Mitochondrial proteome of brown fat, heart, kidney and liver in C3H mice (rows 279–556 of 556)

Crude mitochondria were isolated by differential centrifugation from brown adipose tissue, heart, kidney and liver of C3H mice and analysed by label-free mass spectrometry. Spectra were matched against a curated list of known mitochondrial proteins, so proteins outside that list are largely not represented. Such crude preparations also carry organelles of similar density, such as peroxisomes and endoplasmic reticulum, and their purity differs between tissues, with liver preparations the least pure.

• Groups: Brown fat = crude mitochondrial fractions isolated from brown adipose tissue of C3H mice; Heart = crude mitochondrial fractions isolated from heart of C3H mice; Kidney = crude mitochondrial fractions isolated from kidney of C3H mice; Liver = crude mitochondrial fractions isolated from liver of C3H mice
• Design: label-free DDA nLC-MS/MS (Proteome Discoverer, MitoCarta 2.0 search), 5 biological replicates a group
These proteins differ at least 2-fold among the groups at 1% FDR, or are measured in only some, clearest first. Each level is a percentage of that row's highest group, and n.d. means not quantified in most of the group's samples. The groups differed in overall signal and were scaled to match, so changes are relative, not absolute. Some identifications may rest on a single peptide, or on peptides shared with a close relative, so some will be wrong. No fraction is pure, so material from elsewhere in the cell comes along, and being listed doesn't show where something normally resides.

gene	description	Brown fat	Heart	Kidney	Liver
Cox7c	Cytochrome c oxidase subunit 7C, mitochondrial	22	100	27	30
Uqcrfs1	Cytochrome b-c1 complex subunit Rieske, mitochondrial	57	100	20	18
Msrb2	Methionine-R-sulfoxide reductase B2, mitochondrial	42	100	42	13
Acyp2	Acylphosphatase-2	100	62	38	6
Cox17	Cytochrome c oxidase copper chaperone	100	79	37	11
Ndufa12	NADH dehydrogenase [ubiquinone] 1 alpha subcomplex subunit 12	25	100	42	23
Dld	Dihydrolipoyl dehydrogenase, mitochondrial	100	85	44	29
Ndufs5	NADH dehydrogenase [ubiquinone] iron-sulfur protein 5	28	100	27	21
Slc25a42	Mitochondrial coenzyme A transporter SLC25A42	100	38	41	20
Slc25a32	Solute carrier family 25 member 32	100	n.d.	17	35
Sucla2	Succinate--CoA ligase [ADP-forming] subunit beta, mitochondrial	100	77	22	20
Ndufb6	NADH dehydrogenase [ubiquinone] 1 beta subcomplex subunit 6	24	100	23	13
Ndufb8	NADH dehydrogenase [ubiquinone] 1 beta subcomplex subunit 8, mitochondrial	33	100	28	22
Aldh5a1	Succinate-semialdehyde dehydrogenase, mitochondrial	23	44	73	100
Afg1l	AFG1-like ATPase	100	76	46	11
Fech	Ferrochelatase, mitochondrial	28	40	53	100
NP_001140162		30	6	100	29
Ndufv1	NADH dehydrogenase [ubiquinone] flavoprotein 1, mitochondrial	30	100	32	22
Nmnat3	Nicotinamide/nicotinic acid mononucleotide adenylyltransferase 3	78	92	100	26
Mmab	Corrinoid adenosyltransferase MMAB	36	23	7	100
Cycs	Cytochrome c, somatic	91	100	64	29
Nucb2	Nucleobindin-2	6	n.d.	100	n.d.
Atpaf2	ATP synthase mitochondrial F1 complex assembly factor 2	100	22	12	14
Gls	Glutaminase kidney isoform, mitochondrial	n.d.	14	100	22
Slc25a3	Solute carrier family 25 member 3	21	100	44	23
Txndc12	Thioredoxin domain-containing protein 12	12	8	10	100
Coq9	Ubiquinone biosynthesis protein COQ9, mitochondrial	42	100	21	24
Fundc2	FUN14 domain-containing protein 2	31	100	84	12
NP_001028769		42	35	5	100
Timmdc1	Complex I assembly factor TIMMDC1, mitochondrial	64	100	18	26
Mpc1	Mitochondrial pyruvate carrier 1	100	40	19	23
Pcbd2	Pterin-4-alpha-carbinolamine dehydratase 2	24	15	28	100
Acot13	Acyl-coenzyme A thioesterase 13	24	100	46	16
Dnajc15	DnaJ homolog subfamily C member 15	100	13	74	54
Surf1	Surfeit locus protein 1	30	14	27	100
Plpbp	Pyridoxal phosphate homeostasis protein	8	17	100	57
Pdp2	[Pyruvate dehydrogenase [acetyl-transferring]]-phosphatase 2, mitochondrial	100	7	45	16
Mrpl28	Large ribosomal subunit protein bL28m	53	100	31	20
Ndufa4	Cytochrome c oxidase subunit NDUFA4	18	100	28	22
Acp6	Lysophosphatidic acid phosphatase type 6	18	23	100	57
Ndufa8	NADH dehydrogenase [ubiquinone] 1 alpha subcomplex subunit 8	31	100	34	26
NP_898911		29	100	66	76
Lipt1	Lipoyl amidotransferase LIPT1, mitochondrial	100	14	9	35
Ak3	GTP:AMP phosphotransferase AK3, mitochondrial	42	25	66	100
Tars2	Threonine--tRNA ligase, mitochondrial	19	33	22	100
Vdac1	Non-selective voltage-gated ion channel VDAC1	31	100	100	32
Coq6	Ubiquinone biosynthesis monooxygenase COQ6, mitochondrial	100	66	26	23
NP_001164983	GeneID:380698 Obscn	16	100	n.d.	18
Arf5	ADP-ribosylation factor 5	6	n.d.	100	21
Ndufs2	NADH dehydrogenase [ubiquinone] iron-sulfur protein 2, mitochondrial	36	100	29	23
Eci1	Enoyl-CoA delta isomerase 1, mitochondrial	100	87	26	41
Ndufs3	NADH dehydrogenase [ubiquinone] iron-sulfur protein 3, mitochondrial	33	100	27	18
Oxnad1	Oxidoreductase NAD-binding domain-containing protein 1	88	100	41	29
NP_765986		77	100	49	12
Ndufv2	NADH dehydrogenase [ubiquinone] flavoprotein 2, mitochondrial	31	100	33	26
NP_058593		51	32	8	100
Dbt	Lipoamide acyltransferase component of branched-chain alpha-keto acid dehydrogenase complex, mitochondrial	68	32	69	100
Ndufa2	NADH dehydrogenase [ubiquinone] 1 alpha subcomplex subunit 2	34	100	22	15
Slc25a23	Mitochondrial adenyl nucleotide antiporter SLC25A23	21	n.d.	30	100
NP_031559	GeneID:12039 Bckdha	93	42	35	100
Pdha2	Pyruvate dehydrogenase E1 component subunit alpha, testis-specific form, mitochondrial	100	n.d.	n.d.	10
Ptgr3	Prostaglandin reductase-3	39	30	38	100
Cpt2	Carnitine O-palmitoyltransferase 2, mitochondrial	100	81	30	47
Mthfd1	C-1-tetrahydrofolate synthase, cytoplasmic	18	100	48	58
Rars2	Probable arginine--tRNA ligase, mitochondrial	22	7	100	59
Coq5	2-methoxy-6-polyprenyl-1,4-benzoquinol methylase, mitochondrial	50	100	38	22
Me3	NADP-dependent malic enzyme, mitochondrial	71	100	51	19
Ppox	Protoporphyrinogen oxidase	10	11	36	100
Cars2	Probable cysteine--tRNA ligase, mitochondrial	62	100	20	14
Aldh1l2	Mitochondrial 10-formyltetrahydrofolate dehydrogenase	42	100	22	9
NP_080495	GeneID:67530 Uqcrb	73	100	34	33
Uqcrc1	Cytochrome b-c1 complex subunit 1, mitochondrial	68	100	31	35
Mtatp8	ATP synthase F(0) complex subunit 8	10	100	31	47
Aifm2	Ferroptosis suppressor protein 1	100	59	31	32
Pisd	Phosphatidylserine decarboxylase proenzyme, mitochondrial	100	23	70	60
Mrpl4	Large ribosomal subunit protein uL4m	100	72	33	20
Mrps18b	Small ribosomal subunit protein mS40	100	60	10	n.d.
Letm1	Mitochondrial proton/calcium exchanger protein	100	35	78	24
Ndufb10	NADH dehydrogenase [ubiquinone] 1 beta subcomplex subunit 10	34	99	100	15
Mrpl10	Large ribosomal subunit protein uL10m	100	80	77	6
Ndufa5	NADH dehydrogenase [ubiquinone] 1 alpha subcomplex subunit 5	34	100	27	22
Mrps31	Small ribosomal subunit protein mS31	100	33	19	43
NP_034072		25	100	33	33
Ethe1	Persulfide dioxygenase ETHE1, mitochondrial	19	50	91	100
Mrs2	Magnesium transporter MRS2 homolog, mitochondrial	100	11	17	n.d.
Dmac2l	ATP synthase subunit s, mitochondrial	35	100	42	26
Dlst	Dihydrolipoyllysine-residue succinyltransferase component of 2-oxoglutarate dehydrogenase complex, mitochondrial	100	70	37	24
Atp5mk	ATP synthase F(0) complex subunit k, mitochondrial	8	77	100	49
Fam162a	Protein FAM162A	61	100	26	40
Ndufa9	NADH dehydrogenase [ubiquinone] 1 alpha subcomplex subunit 9, mitochondrial	37	100	35	27
Apool	MICOS complex subunit Mic27	100	68	38	27
Slc25a36	Solute carrier family 25 member 36	13	n.d.	100	n.d.
NP_084363	GeneID:78330 Ndufv3	100	19	40	70
Eci2	Enoyl-CoA delta isomerase 2	33	47	100	94
Mrrf	Ribosome-recycling factor, mitochondrial	26	100	45	50
Samm50	Sorting and assembly machinery component 50 homolog	97	100	43	26
Fis1	Mitochondrial fission 1 protein	15	32	70	100
Slc25a11	Mitochondrial 2-oxoglutarate/malate carrier protein	21	100	27	15
Abcb8	Mitochondrial potassium channel ATP-binding subunit	74	100	60	22
Mpc2	Mitochondrial pyruvate carrier 2	100	41	21	31
Ndufb5	NADH dehydrogenase [ubiquinone] 1 beta subcomplex subunit 5, mitochondrial	31	100	71	25
Clpx	ATP-dependent clpX-like chaperone, mitochondrial	57	27	91	100
Lyplal1	Lysophospholipase-like protein 1	21	n.d.	100	29
Hccs	Holocytochrome c-type synthase	60	100	44	23
Mtpap	Poly(A) RNA polymerase, mitochondrial	100	21	67	38
Dhrs4	Dehydrogenase/reductase SDR family member 4	17	22	100	73
Clpb	Mitochondrial disaggregase	39	20	36	100
Pccb	Propionyl-CoA carboxylase beta chain, mitochondrial	100	38	48	39
Immp2l	Mitochondrial inner membrane protease subunit 2	100	26	19	53
Cox7a2	Cytochrome c oxidase subunit 7A2, mitochondrial	26	58	99	100
Uqcrc2	Cytochrome b-c1 complex subunit 2, mitochondrial	64	100	31	30
Ndufaf1	Complex I intermediate-associated protein 30, mitochondrial	100	42	40	26
Agk	Acylglycerol kinase, mitochondrial	85	100	84	26
Q8VE95	UPF0598 protein C8orf82 homolog	100	46	28	29
Prdx5	Peroxiredoxin-5, mitochondrial	37	68	100	35
Coq10b	Coenzyme Q-binding protein COQ10 homolog B, mitochondrial	100	41	38	17
Mrpl21	Large ribosomal subunit protein bL21m	100	68	40	32
Bnip3	BCL2/adenovirus E1B 19 kDa protein-interacting protein 3	100	95	22	81
Dars2	Aspartate--tRNA ligase, mitochondrial	100	78	96	28
Macrod1	ADP-ribose glycohydrolase MACROD1	49	100	22	26
Tmlhe	Trimethyllysine dioxygenase, mitochondrial	70	73	100	23
Synj2bp	Synaptojanin-2-binding protein	13	22	43	100
Tefm	Transcription elongation factor, mitochondrial	21	47	12	100
Coq7	NADPH-dependent 3-demethoxyubiquinone 3-hydroxylase, mitochondrial	49	100	32	32
Cox6b1	Cytochrome c oxidase subunit 6B1	20	100	42	28
Mrps6	Small ribosomal subunit protein bS6m	100	34	53	34
Atp5f1d	ATP synthase F(1) complex subunit delta, mitochondrial	14	100	59	83
NP_081520	GeneID:69875 Ndufa11	29	100	36	23
Sco2	Protein SCO2 homolog, mitochondrial	100	71	73	20
Ech1	Delta(3,5)-Delta(2,4)-dienoyl-CoA isomerase, mitochondrial	92	100	43	51
Uqcc2	Ubiquinol-cytochrome c reductase complex assembly factor 2	63	88	100	26
Auh	Methylglutaconyl-CoA hydratase, mitochondrial	68	100	78	36
Fdxr	NADPH:adrenodoxin oxidoreductase, mitochondrial	71	30	48	100
Ndufab1	Acyl carrier protein, mitochondrial	64	100	43	29
Ndufs7	NADH dehydrogenase [ubiquinone] iron-sulfur protein 7, mitochondrial	22	79	48	100
Sdha	Succinate dehydrogenase [ubiquinone] flavoprotein subunit, mitochondrial	92	100	46	53
Mrpl24	Large ribosomal subunit protein uL24m	100	78	43	35
Sdr39u1	Epimerase family protein SDR39U1	96	100	82	18
Ptpmt1	Phosphatidylglycerophosphatase and protein-tyrosine phosphatase 1	76	29	45	100
Tubb3	Tubulin beta-3 chain	22	39	53	100
Nme3	Nucleoside diphosphate kinase 3	14	17	100	51
Ndufb3	NADH dehydrogenase [ubiquinone] 1 beta subcomplex subunit 3	41	100	32	30
Mrps27	Small ribosomal subunit protein mS27	100	51	32	31
Mipep	Mitochondrial intermediate peptidase	100	32	17	22
Gapdh	Glyceraldehyde-3-phosphate dehydrogenase	47	27	84	100
Gfm1	Elongation factor G, mitochondrial	100	73	52	34
Mrpl11	Large ribosomal subunit protein uL11m	35	34	100	21
Uqcrh	Cytochrome b-c1 complex subunit 6, mitochondrial	75	100	30	22
Sco1	Protein SCO1 homolog, mitochondrial	73	100	38	41
Fahd2a	Oxaloacetate tautomerase Fahd2a, mitochondrial	68	30	100	36
Ndufaf5	Arginine-hydroxylase NDUFAF5, mitochondrial	90	100	49	25
Ociad1	OCIA domain-containing protein 1	100	96	38	54
Sdhb	Succinate dehydrogenase [ubiquinone] iron-sulfur subunit, mitochondrial	79	100	47	46
Tufm	Elongation factor Tu, mitochondrial	70	100	65	42
Hibadh	3-hydroxyisobutyrate dehydrogenase, mitochondrial	95	44	95	100
Atp5if1	ATPase inhibitor, mitochondrial	n.d.	59	100	22
Mrps24	Small ribosomal subunit protein uS3m	100	26	37	52
Gstz1	Maleylacetoacetate isomerase	37	40	63	100
Rdh13	Retinol dehydrogenase 13	100	48	56	38
Bcs1l	Mitochondrial chaperone BCS1	69	60	22	100
Ndufs4	NADH dehydrogenase [ubiquinone] iron-sulfur protein 4, mitochondrial	28	100	33	25
Isca2	Iron-sulfur cluster assembly 2 homolog, mitochondrial	53	100	47	19
Stoml2	Stomatin-like protein 2, mitochondrial	100	29	53	84
Mtres1	Mitochondrial transcription rescue factor 1	86	100	62	24
mt-Nd2	NADH-ubiquinone oxidoreductase chain 2	15	100	29	24
Mtnd4	NADH-ubiquinone oxidoreductase chain 4	20	100	35	18
Slc25a46	Mitochondrial outer membrane protein SLC25A46	67	100	30	62
Cox6a1	Cytochrome c oxidase subunit 6A1, mitochondrial	50	25	83	100
Ndufv3	NADH dehydrogenase [ubiquinone] flavoprotein 3, mitochondrial	20	100	23	18
Timm8a1	Mitochondrial import inner membrane translocase subunit Tim8 A	36	33	38	100
Etfb	Electron transfer flavoprotein subunit beta	100	87	40	53
Chchd3	MICOS complex subunit Mic19	77	100	39	28
Ptcd2	Pentatricopeptide repeat-containing protein 2, mitochondrial	100	75	31	25
Atad1	Outer mitochondrial transmembrane helix translocase	22	82	100	58
Mrpl58	Large ribosomal subunit protein mL62	100	100	61	27
Mrps21	Small ribosomal subunit protein bS21m	50	100	28	32
Uqcr10	Cytochrome b-c1 complex subunit 9	38	100	28	30
Ndufa10	NADH dehydrogenase [ubiquinone] 1 alpha subcomplex subunit 10, mitochondrial	42	100	46	46
Iba57	Iron-sulfur cluster assembly factor IBA57, mitochondrial	44	100	43	37
Vwa8	von Willebrand factor A domain-containing protein 8	100	43	69	53
Fahd1	Oxaloacetate tautomerase FAHD1, mitochondrial	29	59	100	37
Ptges2	Prostaglandin E synthase 2	100	44	51	29
Gatb	Glutamyl-tRNA(Gln) amidotransferase subunit B, mitochondrial	27	59	100	19
Pcca	Propionyl-CoA carboxylase alpha chain, mitochondrial	100	37	61	52
Pdk1	[Pyruvate dehydrogenase (acetyl-transferring)] kinase isozyme 1, mitochondrial	56	100	20	56
Fam136a	Protein FAM136A	30	33	27	100
Clybl	Citramalyl-CoA lyase, mitochondrial	100	49	66	34
Ndufa1	NADH dehydrogenase [ubiquinone] 1 alpha subcomplex subunit 1	34	100	42	36
Mthfs	5-formyltetrahydrofolate cyclo-ligase	30	n.d.	100	77
Coq4	Ubiquinone biosynthesis protein COQ4 homolog, mitochondrial	31	55	100	20
Mix23	Protein MIX23	24	45	58	100
Ndufa3	NADH dehydrogenase [ubiquinone] 1 alpha subcomplex subunit 3	21	100	25	28
Mtx2	Metaxin-2	84	100	64	34
Chchd5	Coiled-coil-helix-coiled-coil-helix domain-containing protein 5	83	32	96	100
Uqcc4	Ubiquinol-cytochrome c reductase complex assembly factor 4	100	54	31	34
Ndufaf2	NADH dehydrogenase [ubiquinone] 1 alpha subcomplex assembly factor 2	62	72	100	21
Ppa2	Inorganic pyrophosphatase 2, mitochondrial	33	54	100	33
Ndufs6	NADH dehydrogenase [ubiquinone] iron-sulfur protein 6, mitochondrial	40	100	38	31
Oxsm	3-oxoacyl-[acyl-carrier-protein] synthase, mitochondrial	100	32	44	44
Nfu1	NFU1 iron-sulfur cluster scaffold homolog, mitochondrial	88	100	54	47
Cox4i1	Cytochrome c oxidase subunit 4 isoform 1, mitochondrial	31	100	33	30
Acsl4	Long-chain-fatty-acid--CoA ligase 4	75	32	80	100
Mrps26	Small ribosomal subunit protein mS26	100	35	53	55
Acadm	Medium-chain specific acyl-CoA dehydrogenase, mitochondrial	100	83	72	28
Ndufb11	NADH dehydrogenase [ubiquinone] 1 beta subcomplex subunit 11, mitochondrial	40	100	31	34
Slc16a1	Monocarboxylate transporter 1	81	29	20	100
Ndufc2	NADH dehydrogenase [ubiquinone] 1 subunit C2	33	100	61	30
Hibch	3-hydroxyisobutyryl-CoA hydrolase, mitochondrial	100	56	35	53
Cyc1	Cytochrome c1, heme protein, mitochondrial	93	100	35	32
Decr1	2,4-dienoyl-CoA reductase [(3E)-enoyl-CoA-producing], mitochondrial	100	67	30	37
Nit2	Omega-amidase NIT2	36	28	100	69
Ndufb4	NADH dehydrogenase [ubiquinone] 1 beta subcomplex subunit 4	30	100	31	25
Opa3	Optic atrophy 3 protein homolog	37	100	63	37
Acad9	Complex I assembly factor ACAD9, mitochondrial	80	46	100	48
Pycr2	Pyrroline-5-carboxylate reductase 2	100	n.d.	43	92
Afg3l2	Mitochondrial inner membrane m-AAA protease component AFG3L2	60	100	92	42
Mrpl9	Large ribosomal subunit protein bL9m	100	61	39	40
Poldip2	Polymerase delta-interacting protein 2	52	35	63	100
Mrps23	Small ribosomal subunit protein mS23	100	45	43	42
Adhfe1	Hydroxyacid-oxoacid transhydrogenase, mitochondrial	72	31	100	92
Cisd1	CDGSH iron-sulfur domain-containing protein 1	47	58	100	94
Gcsh	Glycine cleavage system H protein, mitochondrial	43	24	60	100
Mcu	Calcium uniporter protein, mitochondrial	100	33	48	47
Etfa	Electron transfer flavoprotein subunit alpha, mitochondrial	100	99	44	58
Acad8	Isobutyryl-CoA dehydrogenase, mitochondrial	51	34	100	58
Wars2	Tryptophan--tRNA ligase, mitochondrial	100	48	78	38
Afg3l1	Mitochondrial inner membrane m-AAA protease component AFG3L1	100	43	39	33
Mrps15	Small ribosomal subunit protein uS15m	100	50	31	61
Sars2	Serine--tRNA ligase, mitochondrial	100	59	53	34
Gatd3	Glutamine amidotransferase-like class 1 domain-containing protein 3, mitochondrial	63	100	44	34
Ivd	Isovaleryl-CoA dehydrogenase, mitochondrial	30	64	100	61
NP_038632		100	38	76	97
Ptcd3	Small ribosomal subunit protein mS39	100	40	37	81
NP_058043		38	55	51	100
Dhodh	Dihydroorotate dehydrogenase (quinone), mitochondrial	100	82	45	64
Sod2	Superoxide dismutase [Mn], mitochondrial	65	100	49	44
Ndufaf7	Protein arginine methyltransferase NDUFAF7, mitochondrial	36	n.d.	100	37
Tfam	Transcription factor A, mitochondrial	34	100	70	70
Mcur1	Mitochondrial calcium uniporter regulator 1	62	43	56	100
Rmnd1	Required for meiotic nuclear division protein 1 homolog	100	n.d.	46	36
Mrps22	Small ribosomal subunit protein mS22	100	37	53	40
Glod4	Glyoxalase domain-containing protein 4	62	31	100	63
Uqcrq	Cytochrome b-c1 complex subunit 8	67	100	37	38
Tmem177	Transmembrane protein 177	100	81	51	31
Sirt3	NAD-dependent protein deacetylase sirtuin-3	39	100	61	57
NP_001139684		100	39	42	60
Cox7a2l	Cytochrome c oxidase subunit 7A2-like, mitochondrial	53	100	44	51
Mrpl18	Large ribosomal subunit protein uL18m	56	48	42	100
Hadh	Hydroxyacyl-coenzyme A dehydrogenase, mitochondrial	100	89	45	48
Rtn4ip1	NAD(P)H oxidoreductase RTN4IP1, mitochondrial	51	100	54	36
Mrpl23	Large ribosomal subunit protein uL23m	100	95	41	43
NP_080774		70	33	46	100
Taco1	Translational activator of cytochrome c oxidase 1	86	100	50	64
Pitrm1	Presequence protease, mitochondrial	42	55	41	100
Trmt10c	tRNA methyltransferase 10 homolog C	100	72	91	41
Mrpl12	Large ribosomal subunit protein bL12m	100	81	64	43
Isoc2a	Isochorismatase domain-containing protein 2A	60	37	84	100
Nudt8	Mitochondrial coenzyme A diphosphatase NUDT8	54	100	70	46
Timm44	Mitochondrial import inner membrane translocase subunit TIM44	100	59	42	40
Mtch2	Mitochondrial carrier homolog 2	100	55	38	59
TCAIM	T-cell activation inhibitor, mitochondrial	44	44	100	n.d.
Mrps35	Small ribosomal subunit protein mS35	100	37	62	57
Mrpl47	Large ribosomal subunit protein uL29m	46	97	94	100
Mrps16	Small ribosomal subunit protein bS16m	100	73	55	50
Echs1	Enoyl-CoA hydratase, mitochondrial	100	81	39	47
Triap1	TP53-regulated inhibitor of apoptosis 1	67	46	100	50
Pmpca	Mitochondrial-processing peptidase subunit alpha	42	45	48	100
Mrpl39	Large ribosomal subunit protein mL39	100	87	65	50
Mrpl42	Large ribosomal subunit protein mL42	89	100	99	41
Prdx3	Thioredoxin-dependent peroxide reductase, mitochondrial	75	100	49	54
Mrpl22	Large ribosomal subunit protein uL22m	92	100	60	46
Sdhc	Succinate dehydrogenase cytochrome b560 subunit, mitochondrial	61	100	54	48
Cmc1	COX assembly mitochondrial protein homolog	100	45	56	58
Mrpl1	Large ribosomal subunit protein uL1m	100	84	60	48
Mccc2	Methylcrotonoyl-CoA carboxylase beta chain, mitochondrial	79	49	100	71
Cbr4	3-oxoacyl-[acyl-carrier-protein] reductase	100	57	44	69
Rexo2	Oligoribonuclease, mitochondrial	100	60	46	56
Echdc3	Enoyl-CoA hydratase domain-containing protein 3, mitochondrial	64	47	60	100